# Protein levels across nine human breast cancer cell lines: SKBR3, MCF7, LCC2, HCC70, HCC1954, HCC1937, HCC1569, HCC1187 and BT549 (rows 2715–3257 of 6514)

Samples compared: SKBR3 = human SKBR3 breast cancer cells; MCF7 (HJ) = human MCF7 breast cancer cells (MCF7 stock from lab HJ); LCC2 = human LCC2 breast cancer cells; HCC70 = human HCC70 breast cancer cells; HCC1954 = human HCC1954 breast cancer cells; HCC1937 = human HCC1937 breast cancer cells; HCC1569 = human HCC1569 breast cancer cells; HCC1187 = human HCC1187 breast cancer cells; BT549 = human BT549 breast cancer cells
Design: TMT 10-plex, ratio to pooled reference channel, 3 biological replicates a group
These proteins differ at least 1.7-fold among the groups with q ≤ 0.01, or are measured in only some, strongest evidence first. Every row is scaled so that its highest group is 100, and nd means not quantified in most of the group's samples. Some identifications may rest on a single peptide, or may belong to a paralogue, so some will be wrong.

gene	SKBR3	MCF7 (HJ)	LCC2	HCC70	HCC1954	HCC1937	HCC1569	HCC1187	BT549
FANCI	62	100	81	97	69	45	67	48	69
MGST3	76	41	50	100	67	78	68	73	51
NDUFV3	100	75	70	60	75	60	69	71	38
TSC22D2	34	100	59	67	65	86	51	60	78
TPCN1	49	55	30	51	39	54	47	39	100
PDLIM7	42	73	50	54	67	100	59	56	84
FKBP8	44	77	51	100	49	60	95	69	72
CSNK1G3	53	53	62	61	56	32	47	39	100
CAPN7	89	82	83	100	85	66	44	55	78
FARP1	75	59	45	62	39	75	89	100	73
MTA1	44	84	85	59	53	46	61	100	52
WASF1	49	52	100	34	57	51	58	58	71
MAPKAPK3	77	54	61	91	88	100	43	58	41
NFIL3	39	43	38	75	53	52	69	52	100
TMEM50A	24	28	28	37	31	32	32	32	100
FASTKD1	71	41	80	66	73	100	64	73	54
GOLPH3L	55	60	58	40	53	37	37	100	54
TTYH3	33	33	31	54	54	43	46	86	100
GPATCH2	54	100	65	51	52	56	58	48	41
B3GALNT2	33	33	43	44	72	100	63	98	73
FAM136A	92	86	100	51	60	70	38	50	61
FKBP7	28	33	38	75	42	44	100	59	84
PNPLA4	53	35	51	36	60	100	31	45	36
DCTPP1	58	100	84	72	55	66	42	46	51
ANKRD26	41	64	54	85	63	100	47	63	74
RPS6KA3	44	55	44	67	98	52	100	49	53
DBT	100	46	58	91	66	83	45	47	45
PCLAF	36	66	100	66	65	57	41	47	44
HSPBP1	47	53	56	51	61	100	47	60	42
RBMS2	52	24	32	43	86	100	64	43	61
PARP12	37	44	61	76	100	80	70	95	94
DUSP14	76	36	61	46	100	88	76	66	45
PRKAR1B	46	38	43	39	52	64	48	100	66
HS6ST2	46	31	49	57	100	73	64	31	25
MINDY2	66	32	32	80	88	100	58	38	46
COX11	38	100	67	40	50	36	38	34	43
XPO5	58	68	88	44	68	81	100	53	63
F11R	52	69	60	92	78	100	56	100	35
CUX1	73	100	82	68	63	55	68	69	43
LRRC26	100	15	18	14	12	13	13	14	16
MGST2	51	47	57	86	58	100	54	32	26
TRIM46	21	17	30	23	22	24	21	20	100
PPP2R2A	40	71	53	40	49	45	63	87	100
TMEM165	100	45	44	77	93	55	47	62	53
RELCH	80	48	53	100	58	42	45	73	57
CARD9	50	25	23	23	22	28	24	100	30
LDAH	100	61	55	27	33	39	70	35	30
GGPS1	66	40	50	58	43	67	61	100	55
DPY19L4	34	100	64	76	81	92	63	76	75
CDC42BPB	51	100	76	68	55	58	45	79	52
ARF5	100	79	54	81	64	58	71	81	44
BZW1	45	78	100	58	75	73	50	53	51
SYDE2	100	90	69	68	93	63	38	44	39
AGL	86	49	60	100	56	90	70	47	47
TWF2	100	42	41	60	50	58	81	86	87
RPRD2	63	74	78	62	69	43	64	100	50
UBE2O	82	65	100	48	74	48	61	60	45
LAP3	45	63	44	58	56	63	52	100	74
PM20D2	39	60	86	44	64	100	57	91	66
PIN4	44	100	70	51	79	49	60	80	40
PLEKHG3	67	74	65	100	87	100	61	66	42
SERPINB6	42	70	88	100	89	76	63	52	74
BRI3BP	52	100	72	73	71	68	57	39	53
CERS2	63	100	63	56	62	41	53	77	53
ELMO1	100	16	23	18	17	17	18	19	19
PRKAR2B	39	46	57	100	40	55	41	41	37
CDKN2AIPNL	49	100	72	58	38	59	98	76	65
BMP2K	63	43	45	50	78	57	49	48	100
APOE	23	22	20	25	28	27	38	40	100
CYP1A1	28	22	24	39	100	29	26	31	27
ZFHX4	40	21	22	21	23	27	100	22	90
TGOLN2	100	90	51	66	42	42	73	65	66
GDI1	60	100	62	84	56	45	71	79	93
ZNF146	42	41	43	62	41	37	61	100	54
PPP3CB	55	92	81	51	54	39	61	100	97
SUB1	56	55	43	100	59	65	62	66	64
CTSH	51	77	39	61	100	73	77	61	35
HOMER3	37	49	36	57	97	57	69	100	77
TDRP	80	16	18	20	18	51	43	21	100
SLC44A3	77	34	39	100	81	69	48	67	32
ZBTB12	29	60	79	43	41	38	42	100	61
GSDMC	16	17	21	100	47	99	28	21	18
GCSH	62	79	67	65	98	100	89	38	48
TBC1D31	100	46	51	47	52	54	38	52	72
E2F8	54	69	68	100	76	32	85	72	58
SCRN1	84	100	66	84	64	80	84	43	80
SLC25A40	75	70	55	100	44	42	62	46	50
AGAP3	38	59	43	49	42	35	100	40	47
OIP5	38	54	71	48	100	54	44	38	44
SMAD3	38	100	33	81	76	58	80	40	68
RSF1	44	77	69	61	51	66	100	86	63
GOLIM4	60	43	71	87	52	64	100	47	76
UBE2E2	50	31	48	55	32	57	66	74	100
TMEM70	100	29	35	30	46	36	42	33	57
SH3BGRL3	52	52	43	100	63	51	67	47	83
NFATC1	39	53	62	36	32	34	100	33	41
ZNF358	28	31	25	26	29	35	52	100	44
POC1B	61	100	76	55	54	46	37	42	62
TRAFD1	49	100	57	74	58	81	39	61	57
RIN2	100	42	30	63	37	44	80	56	35
TASOR2	46	69	58	48	54	45	100	62	47
DMAC2L	100	78	86	89	59	83	55	41	56
RSBN1L	63	47	50	58	55	45	100	76	47
VASN	100	39	57	44	40	34	37	81	40
EBP	55	71	64	35	85	61	100	60	84
GRHPR	83	57	52	96	46	70	83	63	100
NUDCD3	73	57	45	67	52	47	49	100	59
UBE2J1	100	58	64	51	66	83	45	50	64
GSR	75	100	83	56	67	45	48	58	52
PINX1	43	48	74	29	51	49	53	69	100
GLG1	67	100	93	100	60	47	50	80	71
AIFM2	57	56	76	72	41	48	33	49	100
PPFIBP2	100	38	75	43	36	39	40	33	29
SEPSECS	43	61	100	45	45	44	46	33	34
NOTCH1	46	37	45	48	55	45	49	100	42
GRN	41	100	85	94	71	69	68	63	67
SPTLC2	100	78	81	83	61	55	43	63	52
SMYD3	29	73	33	53	40	55	100	85	63
PSME1	67	82	100	92	77	92	45	83	67
RNASEL	97	72	95	86	100	64	56	53	42
PTPRE	28	53	31	43	57	54	93	100	91
ZNF217	73	100	73	46	59	45	90	43	55
HEBP1	57	63	100	72	45	72	43	74	59
CCP110	43	77	90	100	56	74	55	53	75
SLC38A7	45	35	42	49	54	75	43	58	100
GOLGA1	64	100	67	59	55	67	43	48	58
PPP1R37	87	95	63	100	70	57	41	59	43
EHD3	38	43	100	38	59	48	75	47	68
ABHD14B	100	47	55	57	51	67	44	38	42
DBNL	100	63	45	83	52	61	52	57	55
DCPS	61	46	43	65	42	59	100	52	48
POFUT1	44	42	45	48	41	60	100	47	68
PDCD6	63	52	44	100	59	63	51	56	49
TERF2IP	46	98	100	70	76	66	56	51	53
AJUBA	48	42	38	47	96	100	83	45	59
SEC24D	100	52	50	81	56	45	70	74	75
SORBS3	34	37	43	46	48	55	66	100	86
CTH	54	46	40	85	48	100	61	67	41
BIN3	48	57	37	47	42	50	54	44	100
TANGO6	43	50	62	61	79	71	71	58	100
RBM28	100	52	51	49	56	45	55	53	44
TATDN3	100	39	55	49	58	41	74	43	50
TOP2B	58	100	91	59	55	46	60	88	54
COX18	100	77	83	37	75	57	77	53	67
SLC29A1	50	50	79	36	59	55	85	69	100
ABCC1	57	46	46	48	49	60	81	100	69
DYRK1B	68	100	60	27	25	28	29	43	60
CAMK2N1	46	66	35	49	100	31	30	22	12
PLXNA1	51	49	43	64	100	90	61	69	73
SIAE	52	54	56	100	56	59	79	50	34
CMTR1	60	77	84	44	57	60	100	73	66
NT5DC2	37	53	50	54	45	50	100	48	57
WDR91	89	52	44	68	55	48	100	64	58
HMGN1	46	100	68	60	79	49	62	77	46
ATP1B3	79	47	54	98	57	81	72	47	100
SLC25A21	29	83	81	45	100	55	43	50	35
GKAP1	44	100	83	34	43	34	30	58	29
PPIC	39	100	53	85	58	50	55	48	49
HSP90AA1	72	78	100	60	69	69	43	62	60
CPD	100	52	50	69	75	66	72	45	58
CD2AP	76	57	63	69	59	73	100	49	44
IGSF8	70	34	43	100	55	61	83	68	74
ARFGEF1	76	58	44	72	86	60	100	64	73
TAMM41	41	65	100	44	63	100	39	51	43
ARHGEF18	50	34	44	35	57	100	68	94	47
DNAJB5	26	32	29	43	38	42	67	100	75
NHSL2	24	22	19	21	22	39	21	100	24
SETD7	74	84	100	67	84	92	50	57	43
SLC25A19	100	44	66	50	48	42	42	42	42
ZBED4	58	33	41	41	34	38	100	58	37
LDHD	98	100	67	94	36	49	95	31	34
FKBP11	67	66	49	54	36	92	100	33	46
SLC30A1	79	43	53	86	62	98	72	70	100
MAPK7	36	40	40	44	40	44	50	64	100
RAB3IP	100	93	100	81	52	51	39	78	74
CD83	30	28	27	26	26	55	36	34	100
EEF1D	66	48	44	52	57	100	58	57	57
PIK3C2A	70	56	59	44	59	59	78	100	55
MIS18A	38	61	74	54	100	52	57	53	48
PCGF5	70	69	100	43	66	49	87	67	42
GRAMD1A	37	55	52	97	100	57	66	99	77
SEPTIN11	78	43	74	73	93	51	90	100	95
ARHGAP45	24	22	40	46	28	36	100	28	56
AGFG2	64	58	45	95	100	90	48	49	47
ADGRL1	85	81	80	92	63	73	100	41	91
PPP1R9B	75	100	90	44	81	59	56	57	46
SLK	61	45	58	57	63	51	50	45	100
SH3RF1	52	44	42	65	99	100	57	52	56
TTC33	53	65	46	100	53	50	98	64	43
NVL	100	45	73	67	55	57	49	64	50
GAB1	71	57	64	73	49	100	88	61	44
MAP2K1	46	61	55	82	100	94	55	48	50
SDC1	63	34	33	100	52	46	50	65	35
PHC2	44	46	45	66	53	49	58	100	87
COA4	44	49	100	31	50	28	38	49	99
VEZF1	46	100	76	61	50	33	57	43	35
GJB3	23	23	27	53	100	88	26	25	24
RPGRIP1L	46	30	32	58	70	67	56	41	100
ITSN1	61	54	44	60	75	60	100	81	93
SLC27A1	45	67	71	100	93	90	84	37	51
GTF2I	48	45	23	38	39	29	97	100	37
SC5D	40	55	74	95	79	67	100	87	99
PECR	44	57	52	31	36	29	100	27	29
WIPI1	100	42	40	36	41	34	55	38	33
KMO	100	33	51	40	72	37	37	38	100
MICAL3	62	44	64	61	56	73	74	77	100
FZD1	47	55	73	63	35	39	61	100	39
ZFAND5	100	38	56	74	90	70	59	76	69
DDR1	58	91	100	93	77	75	56	57	42
ERBIN	44	54	46	54	56	60	56	55	100
ERCC6	82	42	57	52	70	61	54	71	100
SRI	59	67	47	77	54	52	93	100	51
SEC61B	40	32	29	59	39	52	56	61	100
CUL7	45	65	86	57	47	52	100	53	62
SLC19A1	39	48	43	37	62	48	52	43	100
CASP2	43	55	57	72	75	66	59	100	47
MARVELD3	41	54	75	88	100	62	42	74	35
SSNA1	32	100	73	34	52	39	58	57	53
PROCR	74	27	49	31	43	55	100	37	92
ABCB10	75	44	44	50	67	51	100	61	61
DAP	64	56	39	100	51	71	50	53	44
DCAF7	54	100	81	60	61	46	56	62	46
CCDC92	38	57	39	46	31	40	37	100	51
MEGF9	31	43	46	57	51	44	39	100	33
RASA1	44	54	49	57	52	67	49	55	100
GLIPR2	34	43	30	100	34	55	65	75	42
GLI4	42	100	69	84	28	69	70	95	58
TMCC1	43	93	54	100	55	63	72	84	47
TMEM87B	85	100	84	79	77	58	39	54	47
PMM2	100	81	71	75	63	53	57	46	52
USP36	100	55	59	38	59	55	50	42	46
CCAR2	63	96	80	47	57	54	70	96	100
NME3	100	79	61	82	43	50	70	52	81
POLI	44	96	73	72	44	41	47	100	64
SEC24C	100	60	56	58	45	48	61	76	62
USP15	76	100	84	70	66	72	44	76	71
PLPP2	42	65	96	85	66	63	68	47	100
CEP72	37	39	31	55	100	54	39	49	46
CELSR1	50	87	87	100	68	71	62	60	39
PPA1	100	57	58	63	73	47	51	86	47
ESPN	88	63	52	100	38	47	38	89	34
ERGIC1	94	59	100	52	50	57	87	46	51
CYB561	46	100	59	61	51	37	46	35	37
PPP1R2	54	66	69	64	57	100	43	39	38
RNF145	30	28	24	57	33	44	42	30	100
CASP7	75	77	88	100	97	65	63	79	42
FBXO4	35	78	68	100	37	98	65	51	73
CCND3	48	59	100	37	38	66	28	45	39
TGFBR3	42	26	28	37	31	62	39	39	100
AARS1	45	89	76	100	64	73	54	65	61
TCF20	52	45	53	77	49	54	100	59	56
NUDT3	38	49	50	42	44	46	66	100	52
FA2H	100	43	71	51	50	88	33	27	31
RABEP2	93	100	82	78	59	56	46	59	64
KDM5B	51	81	69	53	51	44	45	100	53
MAN2A1	70	69	58	77	79	53	42	82	100
EHBP1L1	56	56	47	100	63	89	85	65	88
EMD	48	51	41	56	42	44	54	46	100
TP53I11	64	66	45	56	45	42	44	100	39
CHD6	43	100	98	49	47	53	89	42	50
ERLIN1	39	63	57	49	59	55	93	66	100
RNF5	34	54	49	57	72	55	58	77	100
APOD	52	100	29	25	27	24	68	18	27
AGPAT1	36	50	48	57	56	69	57	100	81
GRPEL2	78	52	54	48	55	73	47	44	100
ATPAF1	100	56	55	53	47	49	50	41	53
CHMP4C	61	75	70	96	100	84	40	69	40
KLHDC7B	35	31	30	45	30	100	30	55	33
HSPA12A	100	77	58	29	67	56	91	76	32
CD99	40	62	45	60	100	56	100	40	93
GALNS	42	80	57	78	48	58	100	61	48
TFB2M	85	46	54	58	81	73	100	77	76
LUC7L	49	80	100	42	51	56	52	53	55
CYTH3	89	47	33	66	65	88	56	100	55
THNSL2	25	100	55	92	34	77	40	42	29
TXNRD2	100	59	87	67	59	50	67	52	46
ABRACL	78	70	68	83	49	63	31	100	66
SBF2	100	51	40	56	55	48	65	78	53
ARHGEF5	74	67	55	89	80	73	98	100	45
MTSS2	61	89	50	44	100	50	93	63	61
FAM171A2	18	24	28	23	25	24	28	100	53
RRS1	66	63	66	46	84	90	58	59	100
FIBCD1	29	62	43	54	46	60	37	33	100
SP2	59	100	78	62	68	47	57	57	38
NR2F6	61	39	47	63	47	36	35	100	33
MRM1	55	54	72	50	100	91	75	42	54
GRK6	72	53	66	46	100	48	41	42	54
TCAF1	76	85	100	49	81	48	77	98	57
LMNA	66	50	48	93	93	100	85	80	86
TATDN1	77	100	78	59	75	93	73	45	69
DNAJA3	100	55	66	61	54	57	64	43	56
GNPTAB	76	100	89	88	72	60	58	55	44
SPINT2	97	72	65	100	86	77	58	60	42
MECR	63	54	47	74	50	60	100	45	49
EFEMP1	100	35	36	65	38	64	40	24	97
NEIL2	32	68	69	32	45	52	59	65	100
PVR	91	43	50	63	100	80	55	50	82
ECD	60	60	78	39	66	61	46	60	100
STAM	45	62	54	70	47	58	54	65	100
JPH2	44	27	35	49	100	88	82	76	54
WDR11	100	82	74	86	61	56	67	46	69
SSR1	50	41	49	65	65	73	86	75	100
HDHD5	46	58	100	59	51	52	73	46	51
TRMT13	100	49	61	77	81	78	58	44	70
VEZT	73	72	100	53	75	42	46	93	55
LMF2	57	39	38	64	38	58	62	61	100
PFDN4	69	99	100	56	67	64	70	43	63
SLC25A25	38	100	63	55	70	67	50	61	66
SECISBP2L	100	41	49	45	59	47	70	46	57
TJP2	73	49	47	81	100	79	71	81	57
ZBTB38	48	56	40	82	100	61	59	48	57
DNLZ	40	100	84	42	50	44	46	43	73
CYFIP2	100	64	80	37	37	33	33	48	37
ADAP1	29	100	32	55	55	88	26	56	31
WWTR1	43	42	45	69	56	100	55	43	78
BPNT1	85	54	54	91	67	72	100	97	48
NDUFAF2	75	75	74	42	63	69	98	57	100
COQ7	100	86	80	84	54	45	80	74	42
FABP6	100	90	66	28	27	32	25	25	25
GNAI3	63	89	71	100	82	77	56	46	85
RABEP1	100	67	61	45	51	59	57	76	85
CYBRD1	22	22	36	77	27	65	100	33	78
ECHS1	100	95	82	71	54	95	75	49	48
VPRBP	70	100	92	52	80	68	62	54	47
ICA1	100	79	86	57	52	40	34	69	37
KLF4	47	100	31	57	66	75	31	39	48
SMAP	74	64	64	39	53	51	70	100	50
ZCCHC17	57	50	40	76	51	55	100	72	70
ERI1	45	55	49	41	63	48	52	52	100
KIAA0319L	57	61	60	100	45	51	77	61	72
COA7	94	52	65	46	63	59	58	68	100
HYI	69	62	47	82	37	78	100	54	79
H1-2	50	92	89	100	72	51	82	54	49
PPP1R14C	57	21	20	92	100	54	17	27	15
PGAP6	71	85	100	63	41	35	54	65	57
PIP5K1A	67	42	55	47	62	49	53	98	100
COL16A1	27	16	26	20	23	45	27	100	61
IL17RA	40	51	84	47	39	51	52	45	100
SERF2	100	75	87	74	62	61	100	43	52
HSPG2	64	52	39	77	41	100	86	48	44
AMDHD2	100	54	59	64	52	65	51	40	70
CLCN2	100	39	46	66	67	74	96	42	40
TIMP2	67	36	42	40	71	59	48	41	100
PLEKHG2	42	57	66	55	44	51	61	100	72
TMEM214	53	49	55	66	63	57	100	45	59
CHEK1	60	44	58	68	73	90	99	100	69
SPDL1	46	58	96	48	73	87	53	68	100
EDEM2	76	62	57	75	38	50	100	48	78
MGAT1	51	45	46	48	91	55	46	50	100
NSD3	59	62	76	44	52	55	100	91	100
BMP1	31	30	25	52	53	68	56	70	100
TMEM263	59	54	66	48	49	41	100	58	71
PPM1A	91	100	86	69	62	48	52	67	51
BACE2	100	36	43	100	86	65	91	61	39
ATRAID	39	49	41	44	43	44	100	37	56
TPRG1L	36	40	38	57	47	43	37	36	100
FMNL3	30	31	38	26	30	26	79	48	100
RNF2	55	54	78	59	55	40	100	70	75
NAAA	48	43	59	44	66	40	100	56	34
CNTN1	80	32	36	37	73	74	100	41	43
CTPS2	41	100	98	56	64	57	57	62	43
RHPN2	100	72	79	82	91	65	50	41	41
ADARB1	36	76	47	36	53	45	100	75	42
TRPM4	88	80	68	100	81	71	46	46	51
PLA2G12A	100	79	95	66	77	70	86	58	45
TPST1	30	45	32	47	40	51	100	76	57
HARS1	100	73	68	46	57	60	57	53	89
SIKE1	53	92	100	64	64	76	55	44	56
CYB5A	100	66	55	82	62	52	61	40	52
HACL1	71	62	87	100	65	71	51	54	46
HDGF	51	61	47	77	71	66	100	53	48
TLE3	85	68	93	61	71	52	100	93	40
TERF1	100	44	43	42	56	45	45	40	51
TRIM21	58	41	61	53	57	70	45	100	86
TNFRSF21	29	40	32	53	69	90	71	36	100
GOT2	100	49	66	60	77	75	47	51	59
MADD	82	100	68	57	47	46	48	62	46
PCYT2	100	55	50	55	49	58	51	74	42
IDH3B	100	61	60	54	66	70	82	46	54
NUP50	54	45	55	61	70	61	100	65	59
LTO1	73	55	52	45	91	100	41	89	57
FOSL2	70	59	36	79	78	78	45	70	100
PTPRJ	50	58	57	61	42	67	48	46	100
SOX6	15	24	16	9	15	19	100	27	24
NSFL1C	70	52	47	62	100	92	93	72	76
PPP2R5A	94	65	58	100	83	57	71	64	42
CBX8	100	68	77	52	59	45	61	53	48
VPS33B	58	100	68	55	52	47	53	53	44
TM4SF1	30	32	30	95	37	43	82	39	100
DNAJC3	99	58	46	96	61	100	96	95	86
NARF	57	61	100	34	65	40	41	42	41
PEPD	48	50	51	100	67	91	54	76	60
PRDX2	80	75	100	61	52	67	57	89	47
MTERF4	100	66	87	60	57	45	64	55	57
THAP11	45	91	100	83	61	68	55	49	55
GPD2	61	74	57	100	60	62	64	55	45
FAM168A	35	69	65	57	33	42	60	100	61
ZBTB5	51	47	50	78	40	53	45	100	62
ABRAXAS1	46	100	85	82	76	59	59	46	100
RNF141	100	53	57	34	58	41	40	47	36
ERCC5	79	48	45	94	49	70	53	100	79
PYCR3	74	62	55	57	44	100	77	47	44
HLA-E	49	46	51	58	70	59	84	54	100
PGBD5	26	26	28	100	57	45	63	72	59
UTP23	93	62	61	44	100	56	47	45	51
MFSD10	56	62	67	100	57	42	53	50	75
NOC3L	54	58	62	44	64	58	68	63	100
JDP2	77	38	42	100	43	58	82	91	36
ZNF395	38	100	84	51	48	44	69	52	78
TSPAN14	64	34	36	70	60	47	48	100	69
RTL8B	41	74	100	61	48	36	70	60	50
CBFB	46	48	58	83	100	57	75	69	88
PRR11	39	86	77	51	100	67	63	54	62
FAM50A	66	72	51	62	56	45	79	72	100
SPA17	32	44	51	47	43	50	100	48	55
SEMA7A	58	35	33	36	47	58	100	42	31
RALGPS2	68	66	82	60	82	73	51	42	100
GGH	87	54	62	52	47	46	100	45	50
DPP3	58	100	74	67	54	62	51	63	46
MGAT4B	64	60	55	74	44	83	50	75	100
NDUFA10	100	64	81	52	64	45	62	65	57
SPTBN1	56	61	50	100	67	90	71	47	58
HABP4	42	64	40	39	39	57	51	40	100
TPBG	41	91	68	70	55	64	40	43	100
SELENOS	53	84	72	67	100	41	74	43	51
SHB	46	39	36	68	41	44	35	41	100
AR	42	47	100	38	53	22	26	66	54
TMEM45A	36	25	28	68	67	92	49	37	100
GSTO1	54	53	68	46	46	55	65	61	100
ATG4C	100	46	62	47	50	28	52	76	63
TRIM5	41	35	43	78	80	100	57	98	53
SARS1	65	99	100	68	67	92	57	47	99
TSPYL4	36	100	75	35	59	93	33	42	37
CBX4	100	77	77	59	52	47	61	55	44
LONP2	78	46	55	100	93	70	58	57	49
TMEM177	59	48	61	45	56	50	100	44	35
ACO2	84	65	63	68	47	64	100	49	55
GNAI2	43	73	42	52	51	51	69	62	100
MECP2	52	86	54	72	72	47	97	86	100
CLCC1	60	80	75	77	71	100	48	47	56
SCAPER	48	76	59	100	51	44	70	59	54
NDUFS5	100	62	81	51	55	44	62	73	56
PATJ	94	66	78	85	88	100	58	95	48
LDHA	100	62	85	47	64	54	91	72	70
GINS3	44	87	93	49	100	88	87	72	71
TMF1	57	56	46	48	70	64	53	57	100
KIFC3	100	39	31	45	49	53	45	46	52
ZNF652	51	100	68	61	40	36	68	46	33
MTFR1	57	53	66	47	64	53	100	37	64
TDG	85	96	100	56	67	62	46	57	66
SPC25	43	100	76	82	78	74	66	63	68
TRMT2B	45	100	59	88	64	68	61	53	44
CMPK1	87	51	48	100	71	65	63	86	56
ARNT	70	85	87	77	55	45	65	100	78
JADE2	41	100	71	65	73	79	92	60	81
EPHB4	81	65	71	63	71	44	76	100	58
RPF2	71	65	72	48	90	100	57	62	99
PAFAH2	55	60	48	100	56	51	40	36	66
CNP	77	47	54	72	83	61	100	72	78
ABHD11	100	74	69	62	64	52	63	45	43
IKZF2	48	77	42	100	67	49	44	59	53
PKM	63	66	62	69	73	76	100	45	77
AHDC1	67	63	42	100	53	49	60	83	51
PMS1	63	70	100	85	72	83	47	98	98
HMG20B	78	70	100	59	55	44	72	91	45
LRRC8B	47	38	50	100	53	85	41	71	42
FKBP1A	76	60	47	65	87	88	99	90	100
ESYT2	82	63	47	93	62	69	100	62	59
NHSL3	60	62	51	100	63	74	50	77	47
ABCA2	62	100	65	50	43	45	49	57	38
XPO7	67	79	67	47	58	59	64	95	100
TRDMT1	25	45	73	81	100	44	58	53	85
NFKBIA	65	100	79	61	62	74	44	30	56
CRLS1	73	49	52	29	54	45	100	68	58
PPIP5K2	70	63	64	50	57	48	85	88	100
TRIM23	96	100	99	79	74	52	47	41	57
PAWR	77	86	100	51	85	43	45	90	69
TTC1	58	61	75	44	52	100	49	45	64
KIFC1	48	56	69	79	100	75	55	86	87
MROH1	79	84	59	87	45	100	76	83	52
SOX9	47	50	38	85	100	80	77	92	56
DENND4C	96	76	62	100	66	81	47	93	88
SLC35A1	100	98	94	44	39	42	50	91	59
PKN2	57	48	62	100	67	100	54	61	80
ATP1A3	100	31	36	33	42	69	63	31	34
AMOTL2	61	51	43	59	79	67	100	57	78
ACAP2	83	62	75	66	64	100	51	50	47
HMGA2	13	16	11	19	78	29	22	23	100
UPF3A	83	56	60	64	46	73	75	100	37
ENO3	78	59	54	92	62	49	44	53	100
EVI5L	53	58	48	66	46	83	76	100	49
ARHGDIA	100	76	71	56	65	50	47	54	58
VPS9D1	30	68	50	100	82	44	41	61	32
NDUFB10	100	63	68	51	50	48	58	49	48
BICD1	32	60	51	58	75	100	64	42	96
ANO6	38	72	54	83	64	88	64	100	76
PPP2R5B	72	51	41	68	96	79	70	100	87
RDH10	82	46	39	100	85	84	87	51	90
AZI2	66	59	70	50	55	54	64	40	100
RUNDC1	62	95	100	51	65	55	42	42	41
HES1	98	64	70	100	87	73	45	95	43
ETNK2	93	33	100	34	42	43	75	38	43
NR4A3	89	41	44	22	20	100	26	26	43
GATAD2B	88	57	69	78	73	46	66	100	59
LACC1	24	66	41	59	55	59	37	32	100
XPC	74	100	83	56	56	57	49	46	75
PRXL2B	100	62	48	60	37	34	34	48	33
HAGH	87	100	82	76	55	49	66	56	49
ALPK3	27	19	16	25	26	30	25	100	25
EXD2	100	78	87	70	58	58	45	69	53
VASP	57	59	58	100	98	70	58	48	55
HFE	34	30	31	100	56	84	46	47	82
FITM2	58	60	72	39	48	37	100	36	49
TRIR	48	78	84	67	61	71	57	100	49
PKN3	33	35	47	89	85	65	32	100	78
CENPE	55	47	68	58	85	100	68	64	78
TARS3	87	100	58	59	53	44	97	58	37
CMTM4	62	74	67	100	54	74	54	60	38
PRDX5	100	68	49	86	58	71	89	56	52
POLRMT	100	54	77	45	63	83	58	53	61
CDCA8	46	55	58	73	100	75	90	78	90
DLST	100	75	66	65	55	56	46	67	66
FRAS1	100	56	57	39	45	65	39	37	34
DNAJC7	100	60	80	48	85	85	59	63	58
SLC44A2	80	76	54	100	64	54	69	74	45
CPOX	50	44	47	100	59	47	55	39	41
ATP23	53	54	74	42	44	44	37	49	100
COQ8B	89	82	67	100	58	49	56	53	49
P2RX4	35	63	100	64	38	50	51	28	49
GCNT1	41	49	30	41	100	39	59	36	36
DLG5	100	73	56	51	60	52	45	84	56
CYBA	90	89	48	37	30	100	54	76	47
NLRX1	53	43	45	82	56	81	40	100	39
LSS	59	91	47	82	74	65	100	71	67
FNTA	95	67	60	41	99	79	100	93	97
POR	100	66	49	66	60	48	72	87	55
ACBD5	72	84	71	100	65	64	88	48	54
ATP6V1C1	70	84	92	62	94	73	78	47	100
GALK1	94	100	68	66	51	49	56	48	46
GSS	76	64	65	100	55	73	58	46	56
ANKRD40	82	91	100	37	77	61	89	36	52
USP6NL	69	51	48	100	66	50	66	82	86
B4GALT5	70	35	37	100	70	68	69	70	85